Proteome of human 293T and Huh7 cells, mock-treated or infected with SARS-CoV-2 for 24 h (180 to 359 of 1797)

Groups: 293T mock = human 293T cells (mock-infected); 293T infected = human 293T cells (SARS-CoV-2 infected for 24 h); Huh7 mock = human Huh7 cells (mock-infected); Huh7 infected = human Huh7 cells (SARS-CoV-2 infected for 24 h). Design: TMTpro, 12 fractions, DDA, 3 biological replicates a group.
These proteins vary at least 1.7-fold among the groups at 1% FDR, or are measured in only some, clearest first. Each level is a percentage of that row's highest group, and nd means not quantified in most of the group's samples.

EHHADH, Peroxisomal bifunctional enzyme [293T mock = 29, 293T infected = 29, Huh7 mock = 100, Huh7 infected = 94]
HSP90B1, Endoplasmin [293T mock = 29, 293T infected = 28, Huh7 mock = 100, Huh7 infected = 96]
SLC29A2, Equilibrative nucleoside transporter 2 [293T mock = 26, 293T infected = 24, Huh7 mock = 100, Huh7 infected = 100]
CFH, Complement factor H [293T mock = 25, 293T infected = 24, Huh7 mock = 67, Huh7 infected = 100]
SLC6A6, Sodium- and chloride-dependent taurine transporter [293T mock = 29, 293T infected = 26, Huh7 mock = 100, Huh7 infected = 98]
ASGR2, Asialoglycoprotein receptor 2 [293T mock = 28, 293T infected = 27, Huh7 mock = 100, Huh7 infected = 97]
ADGRG6, Adhesion G-protein coupled receptor G6 [293T mock = 30, 293T infected = 31, Huh7 mock = 100, Huh7 infected = 96]
NIPSNAP1, Protein NipSnap homolog 1 [293T mock = 28, 293T infected = 28, Huh7 mock = 100, Huh7 infected = 97]
MAN2A1, Alpha-mannosidase 2 [293T mock = 30, 293T infected = 30, Huh7 mock = 100, Huh7 infected = 96]
ARMC9, LisH domain-containing protein ARMC9 [293T mock = 99, 293T infected = 100, Huh7 mock = 27, Huh7 infected = 27]
CERS2, Ceramide synthase 2 [293T mock = 29, 293T infected = 28, Huh7 mock = 100, Huh7 infected = 97]
SPTLC3, Serine palmitoyltransferase 3 [293T mock = 27, 293T infected = 29, Huh7 mock = 100, Huh7 infected = 94]
GGT1, Glutathione hydrolase 1 proenzyme [293T mock = 19, 293T infected = 23, Huh7 mock = 100, Huh7 infected = 90]
TPBG, Trophoblast glycoprotein [293T mock = 91, 293T infected = 100, Huh7 mock = 21, Huh7 infected = 23]
ACSF2, Medium-chain acyl-CoA ligase ACSF2, mitochondrial [293T mock = 29, 293T infected = 28, Huh7 mock = 100, Huh7 infected = 96]
ISCA1, Iron-sulfur cluster assembly 1 homolog, mitochondrial [293T mock = 28, 293T infected = 28, Huh7 mock = 100, Huh7 infected = 94]
CA12, Carbonic anhydrase 12 [293T mock = 28, 293T infected = 27, Huh7 mock = 100, Huh7 infected = 88]
TMEM97, Sigma intracellular receptor 2 [293T mock = 31, 293T infected = 29, Huh7 mock = 100, Huh7 infected = 88]
SEPTIN3, Neuronal-specific septin-3 [293T mock = 98, 293T infected = 100, Huh7 mock = 24, Huh7 infected = 26]
GPC1, Glypican-1 [293T mock = 100, 293T infected = 92, Huh7 mock = 22, Huh7 infected = 25]
MEP1A, Meprin A subunit alpha [293T mock = 28, 293T infected = 28, Huh7 mock = 100, Huh7 infected = 93]
ECHDC3, Enoyl-CoA hydratase domain-containing protein 3, mitochondrial [293T mock = 28, 293T infected = 27, Huh7 mock = 100, Huh7 infected = 100]
FGFR4, Fibroblast growth factor receptor 4 [293T mock = 26, 293T infected = 26, Huh7 mock = 100, Huh7 infected = 97]
HPRT1, Hypoxanthine-guanine phosphoribosyltransferase [293T mock = 99, 293T infected = 100, Huh7 mock = 28, Huh7 infected = 28]
RAC3, Ras-related C3 botulinum toxin substrate 3 [293T mock = 99, 293T infected = 100, Huh7 mock = 27, Huh7 infected = 28]
PCDHB5, Protocadherin beta-5 [293T mock = 28, 293T infected = 26, Huh7 mock = 100, Huh7 infected = 100]
TMX2, Thioredoxin-related transmembrane protein 2 [293T mock = 28, 293T infected = 28, Huh7 mock = 100, Huh7 infected = 98]
HSPA5, Endoplasmic reticulum chaperone BiP [293T mock = 27, 293T infected = 28, Huh7 mock = 100, Huh7 infected = 95]
DACH1, Dachshund homolog 1 [293T mock = 100, 293T infected = 95, Huh7 mock = 27, Huh7 infected = 27]
GLA, Alpha-galactosidase A [293T mock = 100, 293T infected = 99, Huh7 mock = 30, Huh7 infected = 30]
SMIM20, Small integral membrane protein 20 [293T mock = 27, 293T infected = 25, Huh7 mock = 100, Huh7 infected = 97]
PDZK1, Na(+)/H(+) exchange regulatory cofactor NHE-RF3 [293T mock = 32, 293T infected = 32, Huh7 mock = 100, Huh7 infected = 97]
CLN3, Battenin [293T mock = 27, 293T infected = 28, Huh7 mock = 100, Huh7 infected = 92]
GLUD1, Glutamate dehydrogenase 1, mitochondrial [293T mock = 26, 293T infected = 27, Huh7 mock = 100, Huh7 infected = 90]
SLC2A8, Solute carrier family 2, facilitated glucose transporter member 8 [293T mock = 17, 293T infected = 17, Huh7 mock = 100, Huh7 infected = 99]
SLC35A2, UDP-galactose translocator [293T mock = 31, 293T infected = 29, Huh7 mock = 100, Huh7 infected = 96]
HLA-B, HLA class I histocompatibility antigen, B alpha chain [293T mock = 100, 293T infected = 93, Huh7 mock = 27, Huh7 infected = 28]
TSPAN4, Tetraspanin-4 [293T mock = 28, 293T infected = 27, Huh7 mock = 100, Huh7 infected = 92]
ALDH1L1, Cytosolic 10-formyltetrahydrofolate dehydrogenase [293T mock = 22, 293T infected = 23, Huh7 mock = 100, Huh7 infected = 89]
KBTBD11, Kelch repeat and BTB domain-containing protein 11 [293T mock = 100, 293T infected = 100, Huh7 mock = 17, Huh7 infected = 17]
GPRC5C, G-protein coupled receptor family C group 5 member C [293T mock = 31, 293T infected = 30, Huh7 mock = 100, Huh7 infected = 93]
ELOVL2, Very long chain fatty acid elongase 2 [293T mock = 28, 293T infected = 27, Huh7 mock = 100, Huh7 infected = 94]
TPST1, Protein-tyrosine sulfotransferase 1 [293T mock = 31, 293T infected = 30, Huh7 mock = 100, Huh7 infected = 98]
DCTD, Deoxycytidylate deaminase [293T mock = 97, 293T infected = 100, Huh7 mock = 27, Huh7 infected = 28]
NEFM, Neurofilament medium polypeptide [293T mock = 92, 293T infected = 100, Huh7 mock = 26, Huh7 infected = 26]
PEG10, Retrotransposon-derived protein PEG10 [293T mock = 33, 293T infected = 33, Huh7 mock = 91, Huh7 infected = 100]
PALM2AKAP2, PALM2-AKAP2 fusion protein [293T mock = 33, 293T infected = 34, Huh7 mock = 95, Huh7 infected = 100]
STOM, Stomatin [293T mock = 32, 293T infected = 31, Huh7 mock = 100, Huh7 infected = 94]
CLMN, Calmin [293T mock = 100, 293T infected = 96, Huh7 mock = 26, Huh7 infected = 27]
LGALS3BP, Galectin-3-binding protein [293T mock = 98, 293T infected = 100, Huh7 mock = 29, Huh7 infected = 30]
PRNP, Major prion protein [293T mock = 100, 293T infected = 93, Huh7 mock = 22, Huh7 infected = 22]
ACAA1, 3-ketoacyl-CoA thiolase, peroxisomal [293T mock = 35, 293T infected = 32, Huh7 mock = 100, Huh7 infected = 97]
ERC2, ERC protein 2 [293T mock = 21, 293T infected = 20, Huh7 mock = 100, Huh7 infected = 94]
MPC1, Mitochondrial pyruvate carrier 1 [293T mock = 28, 293T infected = 25, Huh7 mock = 100, Huh7 infected = 80]
ARID3A, AT-rich interactive domain-containing protein 3A [293T mock = 33, 293T infected = 33, Huh7 mock = 99, Huh7 infected = 100]
TMT1A, Thiol S-methyltransferase TMT1A [293T mock = 32, 293T infected = 29, Huh7 mock = 100, Huh7 infected = 87]
VAMP8, Vesicle-associated membrane protein 8 [293T mock = 30, 293T infected = 30, Huh7 mock = 100, Huh7 infected = 98]
NYNRIN, Protein NYNRIN [293T mock = 67, 293T infected = 100, Huh7 mock = 14, Huh7 infected = 18]
HMGA2, High mobility group protein HMGI-C [293T mock = 27, 293T infected = 27, Huh7 mock = 100, Huh7 infected = 93]
CASP3, Caspase-3 [293T mock = 100, 293T infected = 97, Huh7 mock = 30, Huh7 infected = 32]
SH3GL3, Endophilin-A3 [293T mock = 85, 293T infected = 100, Huh7 mock = 25, Huh7 infected = 23]
CFI, Complement factor I [293T mock = 30, 293T infected = 28, Huh7 mock = 67, Huh7 infected = 100]
GOLGA8A, Golgin subfamily A member 8A [293T mock = 30, 293T infected = 30, Huh7 mock = 100, Huh7 infected = 100]
MBOAT2, Membrane-bound glycerophospholipid O-acyltransferase 2 [293T mock = 100, 293T infected = 89, Huh7 mock = 23, Huh7 infected = 23]
MAPRE2, Microtubule-associated protein RP/EB family member 2 [293T mock = 100, 293T infected = 98, Huh7 mock = 30, Huh7 infected = 30]
DNAJB9, DnaJ homolog subfamily B member 9 [293T mock = 32, 293T infected = 31, Huh7 mock = 99, Huh7 infected = 100]
TJP2, Tight junction protein 2 [293T mock = 34, 293T infected = 34, Huh7 mock = 100, Huh7 infected = 100]
SLFN11, Schlafen family member 11 [293T mock = 91, 293T infected = 100, Huh7 mock = 32, Huh7 infected = 33]
LRPAP1, Alpha-2-macroglobulin receptor-associated protein [293T mock = 30, 293T infected = 29, Huh7 mock = 100, Huh7 infected = 98]
SULT2A1, Sulfotransferase 2A1 [293T mock = 29, 293T infected = 30, Huh7 mock = 100, Huh7 infected = 90]
CORO2A, Coronin-2A [293T mock = 33, 293T infected = 33, Huh7 mock = 100, Huh7 infected = 96]
HMGN5, High mobility group nucleosome-binding domain-containing protein 5 [293T mock = 92, 293T infected = 100, Huh7 mock = 28, Huh7 infected = 31]
PHKA1, Phosphorylase b kinase regulatory subunit alpha, skeletal muscle isoform [293T mock = 100, 293T infected = 94, Huh7 mock = 28, Huh7 infected = 30]
STT3B, Dolichyl-diphosphooligosaccharide--protein glycosyltransferase subunit STT3B [293T mock = 30, 293T infected = 30, Huh7 mock = 100, Huh7 infected = 97]
SLC26A1, Sulfate anion transporter 1 [293T mock = 29, 293T infected = 28, Huh7 mock = 100, Huh7 infected = 99]
B4GALT4, Beta-1,4-galactosyltransferase 4 [293T mock = 32, 293T infected = 32, Huh7 mock = 100, Huh7 infected = 95]
HNF4A, Hepatocyte nuclear factor 4-alpha [293T mock = 33, 293T infected = 34, Huh7 mock = 100, Huh7 infected = 98]
GLUD2, Glutamate dehydrogenase 2, mitochondrial [293T mock = 31, 293T infected = 30, Huh7 mock = 100, Huh7 infected = 95]
MGAT1, Alpha-1,3-mannosyl-glycoprotein 2-beta-N-acetylglucosaminyltransferase [293T mock = 35, 293T infected = 34, Huh7 mock = 100, Huh7 infected = 95]
PALD1, Paladin [293T mock = 100, 293T infected = 100, Huh7 mock = 28, Huh7 infected = 26]
SPTBN1, Spectrin beta chain, non-erythrocytic 1 [293T mock = 35, 293T infected = 34, Huh7 mock = 98, Huh7 infected = 100]
SLCO1B3, Solute carrier organic anion transporter family member 1B3 [293T mock = 26, 293T infected = 28, Huh7 mock = 100, Huh7 infected = 85]
CEACAM1, Cell adhesion molecule CEACAM1 [293T mock = 29, 293T infected = 29, Huh7 mock = 89, Huh7 infected = 100]
CGN, Cingulin [293T mock = 35, 293T infected = 34, Huh7 mock = 100, Huh7 infected = 100]
SLC7A2, Cationic amino acid transporter 2 [293T mock = 32, 293T infected = 31, Huh7 mock = 100, Huh7 infected = 94]
DLX5, Homeobox protein DLX-5 [293T mock = 100, 293T infected = 93, Huh7 mock = 32, Huh7 infected = 28]
DLX2, Homeobox protein DLX-2 [293T mock = 94, 293T infected = 100, Huh7 mock = 19, Huh7 infected = 13]
NUBPL, Iron-sulfur cluster transfer protein NUBPL [293T mock = 30, 293T infected = 31, Huh7 mock = 100, Huh7 infected = 95]
C1RL, Complement C1r subcomponent-like protein [293T mock = 27, 293T infected = 28, Huh7 mock = 84, Huh7 infected = 100]
CCL20, C-C motif chemokine 20 [293T mock = 26, 293T infected = 25, Huh7 mock = 100, Huh7 infected = 100]
ERMP1, Endoplasmic reticulum metallopeptidase 1 [293T mock = 36, 293T infected = 34, Huh7 mock = 100, Huh7 infected = 95]
ESPN, Espin [293T mock = 24, 293T infected = 31, Huh7 mock = 86, Huh7 infected = 100]
COL5A2, Collagen alpha-2(V) chain [293T mock = 26, 293T infected = 28, Huh7 mock = 100, Huh7 infected = 92]
CLDN1, Claudin-1 [293T mock = 24, 293T infected = 23, Huh7 mock = 96, Huh7 infected = 100]
FAM3C, Protein FAM3C [293T mock = 32, 293T infected = 31, Huh7 mock = 100, Huh7 infected = 95]
NT5E, 5'-nucleotidase [293T mock = 34, 293T infected = 33, Huh7 mock = 100, Huh7 infected = 91]
L1RE1, LINE-1 retrotransposable element ORF1 protein [293T mock = 34, 293T infected = 34, Huh7 mock = 97, Huh7 infected = 100]
ITM2B, Integral membrane protein 2B [293T mock = 32, 293T infected = 31, Huh7 mock = 100, Huh7 infected = 90]
EPHB4, Ephrin type-B receptor 4 [293T mock = 33, 293T infected = 34, Huh7 mock = 100, Huh7 infected = 99]
MAGED1, Melanoma-associated antigen D1 [293T mock = 100, 293T infected = 93, Huh7 mock = 32, Huh7 infected = 33]
PDIA4, Protein disulfide-isomerase A4 [293T mock = 33, 293T infected = 32, Huh7 mock = 100, Huh7 infected = 100]
CAPN2, Calpain-2 catalytic subunit [293T mock = 100, 293T infected = 96, Huh7 mock = 32, Huh7 infected = 34]
PRKG1, cGMP-dependent protein kinase 1 [293T mock = 92, 293T infected = 100, Huh7 mock = 22, Huh7 infected = 17]
SLC30A10, Calcium/manganese antiporter SLC30A10 [293T mock = 33, 293T infected = 31, Huh7 mock = 100, Huh7 infected = 94]
ORMDL2, ORM1-like protein 2 [293T mock = 36, 293T infected = 32, Huh7 mock = 100, Huh7 infected = 88]
CCDC43, Coiled-coil domain-containing protein 43 [293T mock = 94, 293T infected = 100, Huh7 mock = 32, Huh7 infected = 32]
BHLHA15, Class A basic helix-loop-helix protein 15 [293T mock = 25, 293T infected = 29, Huh7 mock = 97, Huh7 infected = 100]
DMAC2, Distal membrane-arm assembly complex protein 2 [293T mock = 32, 293T infected = 32, Huh7 mock = 100, Huh7 infected = 92]
DHRS3, Short-chain dehydrogenase/reductase 3 [293T mock = 31, 293T infected = 30, Huh7 mock = 100, Huh7 infected = 99]
TCIRG1, V-type proton ATPase 116 kDa subunit a 3 [293T mock = 31, 293T infected = 30, Huh7 mock = 97, Huh7 infected = 100]
ANXA4, Annexin A4 [293T mock = 35, 293T infected = 35, Huh7 mock = 100, Huh7 infected = 99]
FAM234B, Protein FAM234B [293T mock = 100, 293T infected = 91, Huh7 mock = 28, Huh7 infected = 28]
P2RX4, P2X purinoceptor 4 [293T mock = 33, 293T infected = 32, Huh7 mock = 100, Huh7 infected = 96]
PPP2CA, Serine/threonine-protein phosphatase 2A catalytic subunit alpha isoform [293T mock = 99, 293T infected = 100, Huh7 mock = 34, Huh7 infected = 36]
TMT1B, Thiol S-methyltransferase TMT1B [293T mock = 29, 293T infected = 31, Huh7 mock = 100, Huh7 infected = 86]
NEU1, Sialidase-1 [293T mock = 33, 293T infected = 32, Huh7 mock = 99, Huh7 infected = 100]
MYEF2, Myelin expression factor 2 [293T mock = 100, 293T infected = 99, Huh7 mock = 34, Huh7 infected = 36]
NADK2, NAD kinase 2, mitochondrial [293T mock = 35, 293T infected = 33, Huh7 mock = 100, Huh7 infected = 95]
TRIM71, E3 ubiquitin-protein ligase TRIM71 [293T mock = 35, 293T infected = 34, Huh7 mock = 100, Huh7 infected = 96]
ISYNA1, Inositol-3-phosphate synthase 1 [293T mock = 100, 293T infected = 97, Huh7 mock = 32, Huh7 infected = 32]
UGDH, UDP-glucose 6-dehydrogenase [293T mock = 36, 293T infected = 35, Huh7 mock = 98, Huh7 infected = 100]
CTSZ, Cathepsin Z [293T mock = 32, 293T infected = 32, Huh7 mock = 100, Huh7 infected = 98]
GOLM1, Golgi membrane protein 1 [293T mock = 34, 293T infected = 35, Huh7 mock = 95, Huh7 infected = 100]
ACVR1B, Activin receptor type-1B [293T mock = 25, 293T infected = 27, Huh7 mock = 100, Huh7 infected = 81]
ERAP1, Endoplasmic reticulum aminopeptidase 1 [293T mock = 35, 293T infected = 35, Huh7 mock = 98, Huh7 infected = 100]
CKMT1A, Creatine kinase U-type, mitochondrial [293T mock = 100, 293T infected = 97, Huh7 mock = 36, Huh7 infected = 35]
TMCO1, Calcium load-activated calcium channel [293T mock = 29, 293T infected = 28, Huh7 mock = 100, Huh7 infected = 92]
AKAP12, A-kinase anchor protein 12 [293T mock = 99, 293T infected = 100, Huh7 mock = 36, Huh7 infected = 36]
CALU, Calumenin [293T mock = 34, 293T infected = 32, Huh7 mock = 99, Huh7 infected = 100]
NTS, Neurotensin/neuromedin N [293T mock = 31, 293T infected = 29, Huh7 mock = 100, Huh7 infected = 94]
CD46, Membrane cofactor protein [293T mock = 33, 293T infected = 32, Huh7 mock = 100, Huh7 infected = 94]
CDH1, Cadherin-1 [293T mock = 30, 293T infected = 33, Huh7 mock = 100, Huh7 infected = 100]
CKB, Creatine kinase B-type [293T mock = 98, 293T infected = 100, Huh7 mock = 33, Huh7 infected = 33]
TUBB2B, Tubulin beta-2B chain [293T mock = 95, 293T infected = 100, Huh7 mock = 34, Huh7 infected = 35]
ALDH4A1, Delta-1-pyrroline-5-carboxylate dehydrogenase, mitochondrial [293T mock = 31, 293T infected = 32, Huh7 mock = 100, Huh7 infected = 97]
C3, Complement C3 [293T mock = 31, 293T infected = 31, Huh7 mock = 77, Huh7 infected = 100]
PAH, Phenylalanine-4-hydroxylase [293T mock = 37, 293T infected = 37, Huh7 mock = 100, Huh7 infected = 95]
CTBP2, C-terminal-binding protein 2 [293T mock = 99, 293T infected = 100, Huh7 mock = 33, Huh7 infected = 32]
ABCA1, Phospholipid-transporting ATPase ABCA1 [293T mock = 32, 293T infected = 31, Huh7 mock = 100, Huh7 infected = 99]
TCEAL3, Transcription elongation factor A protein-like 3 [293T mock = 90, 293T infected = 100, Huh7 mock = 26, Huh7 infected = 26]
ABCB6, ATP-binding cassette sub-family B member 6 [293T mock = 36, 293T infected = 36, Huh7 mock = 100, Huh7 infected = 93]
PON1, Serum paraoxonase/arylesterase 1 [293T mock = 31, 293T infected = 35, Huh7 mock = 100, Huh7 infected = 96]
HOXA11, Homeobox protein Hox-A11 [293T mock = 98, 293T infected = 100, Huh7 mock = 30, Huh7 infected = 31]
MAPKAPK5, MAP kinase-activated protein kinase 5 [293T mock = 29, 293T infected = 30, Huh7 mock = 100, Huh7 infected = 99]
JAG1, Protein jagged-1 [293T mock = 32, 293T infected = 34, Huh7 mock = 100, Huh7 infected = 100]
SIX1, Homeobox protein SIX1 [293T mock = 100, 293T infected = 99, Huh7 mock = 32, Huh7 infected = 30]
NAT8, N-acetyltransferase 8 [293T mock = 33, 293T infected = 32, Huh7 mock = 100, Huh7 infected = 91]
BRSK2, Serine/threonine-protein kinase BRSK2 [293T mock = 100, 293T infected = 99, Huh7 mock = 31, Huh7 infected = 30]
ALG2, Alpha-1,3/1,6-mannosyltransferase ALG2 [293T mock = 36, 293T infected = 36, Huh7 mock = 100, Huh7 infected = 97]
HYOU1, Hypoxia up-regulated protein 1 [293T mock = 35, 293T infected = 34, Huh7 mock = 100, Huh7 infected = 99]
INA, Alpha-internexin [293T mock = 100, 293T infected = 97, Huh7 mock = 37, Huh7 infected = 38]
ORM1, Alpha-1-acid glycoprotein 1 [293T mock = 37, 293T infected = 37, Huh7 mock = 95, Huh7 infected = 100]
PLS3, Plastin-3 [293T mock = 98, 293T infected = 100, Huh7 mock = 35, Huh7 infected = 37]
MGARP, Protein MGARP [293T mock = 75, 293T infected = 100, Huh7 mock = 22, Huh7 infected = 22]
ACSL3, Fatty acid CoA ligase Acsl3 [293T mock = 35, 293T infected = 35, Huh7 mock = 100, Huh7 infected = 95]
ACSL5, Long-chain-fatty-acid--CoA ligase 5 [293T mock = 33, 293T infected = 31, Huh7 mock = 85, Huh7 infected = 100]
LMNA, Prelamin-A/C [293T mock = 35, 293T infected = 35, Huh7 mock = 100, Huh7 infected = 100]
PDCD4, Programmed cell death protein 4 [293T mock = 100, 293T infected = 100, Huh7 mock = 35, Huh7 infected = 35]
EPS8L2, Epidermal growth factor receptor kinase substrate 8-like protein 2 [293T mock = 35, 293T infected = 35, Huh7 mock = 97, Huh7 infected = 100]
DGAT1, Diacylglycerol O-acyltransferase 1 [293T mock = 35, 293T infected = 34, Huh7 mock = 100, Huh7 infected = 91]
SDC2, Syndecan-2 [293T mock = 34, 293T infected = 34, Huh7 mock = 100, Huh7 infected = 91]
IDH2, Isocitrate dehydrogenase [NADP], mitochondrial [293T mock = 35, 293T infected = 34, Huh7 mock = 100, Huh7 infected = 98]
GDA, Guanine deaminase [293T mock = 30, 293T infected = 29, Huh7 mock = 100, Huh7 infected = 89]
ABCB1, ATP-dependent translocase ABCB1 [293T mock = 37, 293T infected = 35, Huh7 mock = 94, Huh7 infected = 100]
SCFD1, Sec1 family domain-containing protein 1 [293T mock = 38, 293T infected = 38, Huh7 mock = 100, Huh7 infected = 97]
STBD1, Starch-binding domain-containing protein 1 [293T mock = 33, 293T infected = 34, Huh7 mock = 98, Huh7 infected = 100]
CALR, Calreticulin [293T mock = 35, 293T infected = 33, Huh7 mock = 100, Huh7 infected = 96]
SLC29A3, Equilibrative nucleoside transporter 3 [293T mock = 38, 293T infected = 35, Huh7 mock = 100, Huh7 infected = 92]
NCAM1, Neural cell adhesion molecule 1 [293T mock = 100, 293T infected = 94, Huh7 mock = 33, Huh7 infected = 35]
ANXA1, Annexin A1 [293T mock = 100, 293T infected = 96, Huh7 mock = 27, Huh7 infected = 29]
CTSD, Cathepsin D [293T mock = 36, 293T infected = 35, Huh7 mock = 97, Huh7 infected = 100]
RELN, Reelin [293T mock = 35, 293T infected = 34, Huh7 mock = 85, Huh7 infected = 100]
SCARB2, Lysosome membrane protein 2 [293T mock = 36, 293T infected = 37, Huh7 mock = 100, Huh7 infected = 93]
CEBPG, CCAAT/enhancer-binding protein gamma [293T mock = 36, 293T infected = 34, Huh7 mock = 100, Huh7 infected = 99]
SPTAN1, Spectrin alpha chain, non-erythrocytic 1 [293T mock = 39, 293T infected = 38, Huh7 mock = 97, Huh7 infected = 100]
PLA2G12B, Group XIIB secretory phospholipase A2-like protein [293T mock = 26, 293T infected = 25, Huh7 mock = 100, Huh7 infected = 94]
ARL6IP5, PRA1 family protein 3 [293T mock = 100, 293T infected = 96, Huh7 mock = 37, Huh7 infected = 38]
DNAJC12, DnaJ homolog subfamily C member 12 [293T mock = 100, 293T infected = 97, Huh7 mock = 33, Huh7 infected = 34]
ST3GAL6, Type 2 lactosamine alpha-2,3-sialyltransferase [293T mock = 35, 293T infected = 33, Huh7 mock = 100, Huh7 infected = 99]
PHYH, Phytanoyl-CoA dioxygenase, peroxisomal [293T mock = 40, 293T infected = 37, Huh7 mock = 100, Huh7 infected = 90]